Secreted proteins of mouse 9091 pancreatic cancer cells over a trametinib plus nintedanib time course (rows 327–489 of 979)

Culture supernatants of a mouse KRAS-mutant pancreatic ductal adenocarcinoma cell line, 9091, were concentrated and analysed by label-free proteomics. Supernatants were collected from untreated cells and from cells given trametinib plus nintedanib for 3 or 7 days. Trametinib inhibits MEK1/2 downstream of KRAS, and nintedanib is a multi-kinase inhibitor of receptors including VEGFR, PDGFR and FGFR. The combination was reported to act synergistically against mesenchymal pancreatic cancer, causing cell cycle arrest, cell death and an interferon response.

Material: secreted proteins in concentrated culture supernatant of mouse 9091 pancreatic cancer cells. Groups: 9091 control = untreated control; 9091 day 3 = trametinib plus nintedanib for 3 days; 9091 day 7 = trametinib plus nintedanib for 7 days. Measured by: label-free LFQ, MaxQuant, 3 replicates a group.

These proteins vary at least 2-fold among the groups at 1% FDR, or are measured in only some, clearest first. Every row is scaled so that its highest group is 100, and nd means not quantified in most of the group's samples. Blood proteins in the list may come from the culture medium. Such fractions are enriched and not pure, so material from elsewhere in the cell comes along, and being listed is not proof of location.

- Pir Pirin | 9091 control = 29, 9091 day 3 = 100, 9091 day 7 = 94
- Psap Prosaposin | 9091 control = 100, 9091 day 3 = 35, 9091 day 7 = 38
- Nptn Neuroplastin | 9091 control = 100, 9091 day 3 = 29, 9091 day 7 = 34
- Q91V76 Ester hydrolase C11orf54 homolog | 9091 control = 28, 9091 day 3 = 99, 9091 day 7 = 100
- Canx Calnexin | 9091 control = 100, 9091 day 3 = 27, 9091 day 7 = 55
- Thsd4 Thrombospondin type-1 domain-containing protein 4 | 9091 control = 100, 9091 day 3 = 14, 9091 day 7 = 27
- Lman2 Vesicular integral-membrane protein VIP36 | 9091 control = 100, 9091 day 3 = 27, 9091 day 7 = 38
- Nucks1 Nuclear ubiquitous casein and cyclin-dependent kinase substrate 1 | 9091 control = 25, 9091 day 3 = 58, 9091 day 7 = 100
- Fkbp7 Peptidyl-prolyl cis-trans isomerase FKBP7 | 9091 control = 27, 9091 day 3 = 32, 9091 day 7 = 100
- Cd99 CD99 antigen | 9091 control = 31, 9091 day 3 = 53, 9091 day 7 = 100
- Mvd Diphosphomevalonate decarboxylase | 9091 control = 21, 9091 day 3 = 100, 9091 day 7 = 24
- Npepl1 Probable aminopeptidase NPEPL1 | 9091 control = 31, 9091 day 3 = 100, 9091 day 7 = 97
- Epdr1 Mammalian ependymin-related protein 1 | 9091 control = 100, 9091 day 3 = 33, 9091 day 7 = 52
- Enpp5 Ectonucleotide pyrophosphatase/phosphodiesterase family member 5 | 9091 control = 17, 9091 day 3 = 51, 9091 day 7 = 100
- Fbl rRNA 2'-O-methyltransferase fibrillarin | 9091 control = 13, 9091 day 3 = 22, 9091 day 7 = 100
- Phf5a PHD finger-like domain-containing protein 5A | 9091 control = 26, 9091 day 3 = 70, 9091 day 7 = 100
- Phpt1 14 kDa phosphohistidine phosphatase | 9091 control = 27, 9091 day 3 = 70, 9091 day 7 = 100
- Plrg1 Pleiotropic regulator 1 | 9091 control = 22, 9091 day 3 = 89, 9091 day 7 = 100
- Edil3 EGF-like repeat and discoidin I-like domain-containing protein 3 | 9091 control = 24, 9091 day 3 = 82, 9091 day 7 = 100
- Adh5 Alcohol dehydrogenase class-3 | 9091 control = 32, 9091 day 3 = 92, 9091 day 7 = 100
- Ctsh Pro-cathepsin H | 9091 control = 100, 9091 day 3 = 32, 9091 day 7 = 34
- Kpnb1 Importin subunit beta-1 | 9091 control = 100, 9091 day 3 = 56, 9091 day 7 = 34
- Pycard Apoptosis-associated speck-like protein containing a CARD | 9091 control = 28, 9091 day 3 = 100, 9091 day 7 = 96
- Ash2l Set1/Ash2 histone methyltransferase complex subunit ASH2 | 9091 control = 26, 9091 day 3 = 93, 9091 day 7 = 100
- Tkt Transketolase | 9091 control = 36, 9091 day 3 = 97, 9091 day 7 = 100
- U2af1 Splicing factor U2AF 35 kDa subunit | 9091 control = 20, 9091 day 3 = 61, 9091 day 7 = 100
- Tmx1 Thioredoxin-related transmembrane protein 1 | 9091 control = 100, 9091 day 3 = 18, 9091 day 7 = nd
- Ptms Parathymosin | 9091 control = 34, 9091 day 3 = 92, 9091 day 7 = 100
- Mdh1 Malate dehydrogenase, cytoplasmic | 9091 control = 36, 9091 day 3 = 86, 9091 day 7 = 100
- Csrp1 Cysteine and glycine-rich protein 1 | 9091 control = 33, 9091 day 3 = 79, 9091 day 7 = 100
- Ddx17 Probable ATP-dependent RNA helicase DDX17 | 9091 control = 22, 9091 day 3 = 100, 9091 day 7 = 97
- Ccn3 CCN family member 3 | 9091 control = 100, 9091 day 3 = 24, 9091 day 7 = 59
- Sf3a1 Splicing factor 3A subunit 1 | 9091 control = 32, 9091 day 3 = 81, 9091 day 7 = 100
- Galnt10 Polypeptide N-acetylgalactosaminyltransferase 10 | 9091 control = 100, 9091 day 3 = 37, 9091 day 7 = 33
- Ube2i SUMO-conjugating enzyme UBC9 | 9091 control = 37, 9091 day 3 = 100, 9091 day 7 = 100
- Anp32a Acidic leucine-rich nuclear phosphoprotein 32 family member A | 9091 control = 33, 9091 day 3 = 75, 9091 day 7 = 100
- Glb1 Beta-galactosidase | 9091 control = 100, 9091 day 3 = 33, 9091 day 7 = 43
- Atp5f1a ATP synthase F(1) complex subunit alpha, mitochondrial | 9091 control = 72, 9091 day 3 = 15, 9091 day 7 = 100
- Inf2 Inverted formin-2 | 9091 control = 100, 9091 day 3 = 49, 9091 day 7 = 25
- Apex1 DNA repair nuclease/redox regulator APEX1 | 9091 control = 29, 9091 day 3 = 65, 9091 day 7 = 100
- Ctsd Cathepsin D | 9091 control = 100, 9091 day 3 = 50, 9091 day 7 = 35
- Idh2 Isocitrate dehydrogenase [NADP], mitochondrial | 9091 control = 16, 9091 day 3 = 40, 9091 day 7 = 100
- Sod1 Superoxide dismutase [Cu-Zn] | 9091 control = 33, 9091 day 3 = 54, 9091 day 7 = 100
- Tor1a Torsin-1A | 9091 control = 100, 9091 day 3 = 23, 9091 day 7 = 21
- Gys1 Glycogen [starch] synthase, muscle | 9091 control = 100, 9091 day 3 = 39, 9091 day 7 = 24
- S100b Protein S100-B | 9091 control = 33, 9091 day 3 = 83, 9091 day 7 = 100
- Adgrl3 Adhesion G protein-coupled receptor L3 | 9091 control = 100, 9091 day 3 = 39, 9091 day 7 = 34
- Cth Cystathionine gamma-lyase | 9091 control = 100, 9091 day 3 = 47, 9091 day 7 = 16
- Acaca Acetyl-CoA carboxylase 1 | 9091 control = 99, 9091 day 3 = 100, 9091 day 7 = 26
- Crot Peroxisomal carnitine O-octanoyltransferase | 9091 control = 24, 9091 day 3 = 100, 9091 day 7 = 100
- U2af2 Splicing factor U2AF 65 kDa subunit | 9091 control = 35, 9091 day 3 = 91, 9091 day 7 = 100
- Vwa5a von Willebrand factor A domain-containing protein 5A | 9091 control = 37, 9091 day 3 = 100, 9091 day 7 = 88
- Rbp1 Retinol-binding protein 1 | 9091 control = 37, 9091 day 3 = 79, 9091 day 7 = 100
- Anxa8 Annexin A8 | 9091 control = 100, 9091 day 3 = 46, 9091 day 7 = 24
- Sae1 SUMO-activating enzyme subunit 1 | 9091 control = 33, 9091 day 3 = 100, 9091 day 7 = 79
- Prkcsh Glucosidase 2 subunit beta | 9091 control = 100, 9091 day 3 = 33, 9091 day 7 = 58
- Gns N-acetylglucosamine-6-sulfatase | 9091 control = 100, 9091 day 3 = 35, 9091 day 7 = 58
- Pld3 5'-3' exonuclease PLD3 | 9091 control = 32, 9091 day 3 = 100, 9091 day 7 = 99
- Aldh9a1 4-trimethylaminobutyraldehyde dehydrogenase | 9091 control = 30, 9091 day 3 = 95, 9091 day 7 = 100
- Arl3 ADP-ribosylation factor-like protein 3 | 9091 control = 36, 9091 day 3 = 100, 9091 day 7 = 77
- Akap9 A-kinase anchor protein 9 | 9091 control = 100, 9091 day 3 = 27, 9091 day 7 = 36
- Rida 2-iminobutanoate/2-iminopropanoate deaminase | 9091 control = 32, 9091 day 3 = 98, 9091 day 7 = 100
- Tmem132a Transmembrane protein 132A | 9091 control = 26, 9091 day 3 = 100, 9091 day 7 = 46
- S100a1 Protein S100-A1 | 9091 control = 27, 9091 day 3 = 78, 9091 day 7 = 100
- Hal Histidine ammonia-lyase | 9091 control = 100, 9091 day 3 = 25, 9091 day 7 = 19
- Emilin1 EMILIN-1 | 9091 control = 12, 9091 day 3 = 18, 9091 day 7 = 100
- Ggh Gamma-glutamyl hydrolase | 9091 control = 100, 9091 day 3 = 36, 9091 day 7 = 48
- Rpl5 Large ribosomal subunit protein uL18 | 9091 control = 100, 9091 day 3 = 42, 9091 day 7 = 35
- Pygb Glycogen phosphorylase, brain form | 9091 control = 39, 9091 day 3 = 100, 9091 day 7 = 90
- Met Hepatocyte growth factor receptor | 9091 control = 100, 9091 day 3 = 34, 9091 day 7 = 35
- Znf207 BUB3-interacting and GLEBS motif-containing protein ZNF207 | 9091 control = 27, 9091 day 3 = 66, 9091 day 7 = 100
- Naglu Alpha-N-acetylglucosaminidase | 9091 control = 100, 9091 day 3 = 40, 9091 day 7 = 46
- Cul4b Cullin-4B | 9091 control = 16, 9091 day 3 = 100, 9091 day 7 = 46
- Lancl1 Glutathione S-transferase LANCL1 | 9091 control = 21, 9091 day 3 = 83, 9091 day 7 = 100
- Gas1 Growth arrest-specific protein 1 | 9091 control = nd, 9091 day 3 = 35, 9091 day 7 = 100
- Ybx3 Y-box-binding protein 3 | 9091 control = 100, 9091 day 3 = 40, 9091 day 7 = 36
- Mgat2 Alpha-1,6-mannosyl-glycoprotein 2-beta-N-acetylglucosaminyltransferase | 9091 control = 100, 9091 day 3 = 34, 9091 day 7 = 34
- Ak3 GTP:AMP phosphotransferase AK3, mitochondrial | 9091 control = 18, 9091 day 3 = 100, 9091 day 7 = 99
- Ccar1 Cell division cycle and apoptosis regulator protein 1 | 9091 control = 22, 9091 day 3 = 29, 9091 day 7 = 100
- Snx4 Sorting nexin-4 | 9091 control = 100, 9091 day 3 = 26, 9091 day 7 = 26
- Ivd Isovaleryl-CoA dehydrogenase, mitochondrial | 9091 control = nd, 9091 day 3 = 12, 9091 day 7 = 100
- Hdac1 Histone deacetylase 1 | 9091 control = 24, 9091 day 3 = 81, 9091 day 7 = 100
- Pfn2 Profilin-2 | 9091 control = 30, 9091 day 3 = 79, 9091 day 7 = 100
- Sephs1 Selenide, water dikinase 1 | 9091 control = 33, 9091 day 3 = 88, 9091 day 7 = 100
- Glul Glutamine synthetase | 9091 control = 20, 9091 day 3 = 100, 9091 day 7 = 24
- Galc Galactocerebrosidase | 9091 control = 100, 9091 day 3 = 36, 9091 day 7 = 38
- Clns1a Methylosome subunit pICln | 9091 control = 100, 9091 day 3 = 44, 9091 day 7 = 31
- Lrrfip1 Leucine-rich repeat flightless-interacting protein 1 | 9091 control = 100, 9091 day 3 = 56, 9091 day 7 = 37
- Sulf2 Extracellular sulfatase Sulf-2 | 9091 control = 100, 9091 day 3 = 39, 9091 day 7 = 29
- Ly96 Lymphocyte antigen 96 | 9091 control = 100, 9091 day 3 = 24, 9091 day 7 = 27
- Aldh1a7 Aldehyde dehydrogenase, cytosolic 1 | 9091 control = 28, 9091 day 3 = 100, 9091 day 7 = 63
- Nectin3 Nectin-3 | 9091 control = 25, 9091 day 3 = 57, 9091 day 7 = 100
- Ptprk Receptor-type tyrosine-protein phosphatase kappa | 9091 control = 36, 9091 day 3 = 63, 9091 day 7 = 100
- Twsg1 Twisted gastrulation protein homolog 1 | 9091 control = 100, 9091 day 3 = 33, 9091 day 7 = 34
- Ctla2a Protein CTLA-2-alpha | 9091 control = 100, 9091 day 3 = 28, 9091 day 7 = 37
- Ctps2 CTP synthase 2 | 9091 control = 33, 9091 day 3 = 100, 9091 day 7 = 77
- Dsg2 Desmoglein-2 | 9091 control = 100, 9091 day 3 = 12, 9091 day 7 = 85
- Unc45b Protein unc-45 homolog B | 9091 control = 25, 9091 day 3 = 55, 9091 day 7 = 100
- Psph Phosphoserine phosphatase | 9091 control = 100, 9091 day 3 = 44, 9091 day 7 = 28
- B3glct Beta-1,3-glucosyltransferase | 9091 control = 100, 9091 day 3 = 21, 9091 day 7 = nd
- Tgfb3 Transforming growth factor beta-3 proprotein | 9091 control = 22, 9091 day 3 = 100, 9091 day 7 = 60
- Atl3 Atlastin-3 | 9091 control = 100, 9091 day 3 = 25, 9091 day 7 = 61
- Pofut2 GDP-fucose protein O-fucosyltransferase 2 | 9091 control = 100, 9091 day 3 = 28, 9091 day 7 = 28
- Acyp1 Acylphosphatase-1 | 9091 control = 32, 9091 day 3 = 81, 9091 day 7 = 100
- Lamb1 Laminin subunit beta-1 | 9091 control = 100, 9091 day 3 = 31, 9091 day 7 = 53
- Tgoln1/Tgoln2 Trans-Golgi network integral membrane protein 1 | 9091 control = 100, 9091 day 3 = 26, 9091 day 7 = 55
- Trim28 Transcription intermediary factor 1-beta | 9091 control = 37, 9091 day 3 = 84, 9091 day 7 = 100
- Ilk Scaffold protein ILK | 9091 control = 100, 9091 day 3 = 26, 9091 day 7 = 40
- Hnrnpd Heterogeneous nuclear ribonucleoprotein D0 | 9091 control = 38, 9091 day 3 = 93, 9091 day 7 = 100
- Cdk4 Cyclin-dependent kinase 4 | 9091 control = 35, 9091 day 3 = 100, 9091 day 7 = 87
- Ext2 Exostosin-2 | 9091 control = 100, 9091 day 3 = 40, 9091 day 7 = 31
- Prdx3 Thioredoxin-dependent peroxide reductase, mitochondrial | 9091 control = 37, 9091 day 3 = 53, 9091 day 7 = 100
- Amdhd2 N-acetylglucosamine-6-phosphate deacetylase | 9091 control = 38, 9091 day 3 = 100, 9091 day 7 = 82
- P4ha1 Prolyl 4-hydroxylase subunit alpha-1 | 9091 control = 100, 9091 day 3 = 31, 9091 day 7 = 55
- Dstn Destrin | 9091 control = 38, 9091 day 3 = 100, 9091 day 7 = 88
- Acadl Long-chain specific acyl-CoA dehydrogenase, mitochondrial | 9091 control = 15, 9091 day 3 = 38, 9091 day 7 = 100
- Prnp Major prion protein | 9091 control = 33, 9091 day 3 = 64, 9091 day 7 = 100
- Kif3a Kinesin-like protein KIF3A | 9091 control = 100, 9091 day 3 = 40, 9091 day 7 = 28
- Hmgb1 High mobility group protein B1 | 9091 control = 25, 9091 day 3 = 44, 9091 day 7 = 100
- Hagh Hydroxyacylglutathione hydrolase, mitochondrial | 9091 control = 36, 9091 day 3 = 71, 9091 day 7 = 100
- Nenf Neudesin | 9091 control = 100, 9091 day 3 = 37, 9091 day 7 = 73
- Itgb4 Integrin beta-4 | 9091 control = 100, 9091 day 3 = 41, 9091 day 7 = 28
- Prdx5 Peroxiredoxin-5, mitochondrial | 9091 control = 38, 9091 day 3 = 100, 9091 day 7 = 97
- Dnajc3 DnaJ homolog subfamily C member 3 | 9091 control = 100, 9091 day 3 = 29, 9091 day 7 = 42
- Uchl1 Ubiquitin carboxyl-terminal hydrolase isozyme L1 | 9091 control = 30, 9091 day 3 = 100, 9091 day 7 = 97
- Crybg1 Crystallin beta-gamma domain containing 1 | 9091 control = 100, 9091 day 3 = 44, 9091 day 7 = 31
- Ftl1 Ferritin light chain 1 | 9091 control = 32, 9091 day 3 = 74, 9091 day 7 = 100
- Rps6ka3 Ribosomal protein S6 kinase alpha-3 | 9091 control = 27, 9091 day 3 = 100, 9091 day 7 = 95
- Aamdc Mth938 domain-containing protein | 9091 control = 37, 9091 day 3 = 91, 9091 day 7 = 100
- Aldh3a1 Aldehyde dehydrogenase, dimeric NADP-preferring | 9091 control = 20, 9091 day 3 = 72, 9091 day 7 = 100
- Col8a1 Collagen alpha-1(VIII) chain | 9091 control = 32, 9091 day 3 = 34, 9091 day 7 = 100
- Rbm39 RNA-binding protein 39 | 9091 control = 22, 9091 day 3 = 88, 9091 day 7 = 100
- Tpbg Trophoblast glycoprotein | 9091 control = 36, 9091 day 3 = 69, 9091 day 7 = 100
- Cd99l2 CD99 antigen-like protein 2 | 9091 control = 33, 9091 day 3 = 53, 9091 day 7 = 100
- Ext1 Exostosin-1 | 9091 control = 100, 9091 day 3 = 44, 9091 day 7 = 32
- Npc2 NPC intracellular cholesterol transporter 2 | 9091 control = 100, 9091 day 3 = 40, 9091 day 7 = 49
- Pdxdc1 Pyridoxal-dependent decarboxylase domain-containing protein 1 | 9091 control = 22, 9091 day 3 = 69, 9091 day 7 = 100
- Mat2a S-adenosylmethionine synthase isoform type-2 | 9091 control = 35, 9091 day 3 = 100, 9091 day 7 = 86
- Fstl3 Follistatin-related protein 3 | 9091 control = 100, 9091 day 3 = 29, 9091 day 7 = 33
- Adgrl2 Adhesion G protein-coupled receptor L2 | 9091 control = 30, 9091 day 3 = 78, 9091 day 7 = 100
- Srsf3 Serine/arginine-rich splicing factor 3 | 9091 control = 29, 9091 day 3 = 63, 9091 day 7 = 100
- Tor1aip2 Torsin-1A-interacting protein 2 | 9091 control = 100, 9091 day 3 = 54, 9091 day 7 = 31
- Bphl Serine hydrolase BPHL | 9091 control = 30, 9091 day 3 = 52, 9091 day 7 = 100
- Rps17 Small ribosomal subunit protein eS17 | 9091 control = 100, 9091 day 3 = 55, 9091 day 7 = 37
- Smpd1 Sphingomyelin phosphodiesterase | 9091 control = 100, 9091 day 3 = 39, 9091 day 7 = 39
- Tgfbi Transforming growth factor-beta-induced protein ig-h3 | 9091 control = 100, 9091 day 3 = 51, 9091 day 7 = 21
- Il4r Interleukin-4 receptor subunit alpha | 9091 control = 100, 9091 day 3 = 27, 9091 day 7 = 42
- Akr7a2 Aflatoxin B1 aldehyde reductase member 2 | 9091 control = 34, 9091 day 3 = 100, 9091 day 7 = 73
- Pcbd2 Pterin-4-alpha-carbinolamine dehydratase 2 | 9091 control = 31, 9091 day 3 = 75, 9091 day 7 = 100
- Scp2 Sterol carrier protein 2 | 9091 control = 27, 9091 day 3 = 100, 9091 day 7 = 81
- Hdgf Hepatoma-derived growth factor | 9091 control = 38, 9091 day 3 = 70, 9091 day 7 = 100
- Clic4 Chloride intracellular channel protein 4 | 9091 control = 100, 9091 day 3 = 55, 9091 day 7 = 38
- Map2 Microtubule-associated protein 2 | 9091 control = 21, 9091 day 3 = 54, 9091 day 7 = 100
- Tmsb10 Thymosin beta-10 | 9091 control = 100, 9091 day 3 = 44, 9091 day 7 = 41
- Banf1 Barrier-to-autointegration factor | 9091 control = 33, 9091 day 3 = 72, 9091 day 7 = 100
- Man1a1 Mannosyl-oligosaccharide 1,2-alpha-mannosidase IA | 9091 control = 34, 9091 day 3 = 42, 9091 day 7 = 100
- Pdgfrl Platelet-derived growth factor receptor-like protein | 9091 control = 32, 9091 day 3 = 100, 9091 day 7 = 95
- Cd109 CD109 antigen | 9091 control = 100, 9091 day 3 = 40, 9091 day 7 = 32
- Scly Selenocysteine lyase | 9091 control = 29, 9091 day 3 = 100, 9091 day 7 = 69
- Eri3 ERI1 exoribonuclease 3 | 9091 control = 23, 9091 day 3 = 100, 9091 day 7 = 52
- Gnptg N-acetylglucosamine-1-phosphotransferase subunit gamma | 9091 control = 100, 9091 day 3 = 32, 9091 day 7 = 49
- Cndp2 Cytosolic non-specific dipeptidase | 9091 control = 39, 9091 day 3 = 100, 9091 day 7 = 91
- Crabp1 Cellular retinoic acid-binding protein 1 | 9091 control = 100, 9091 day 3 = 59, 9091 day 7 = 28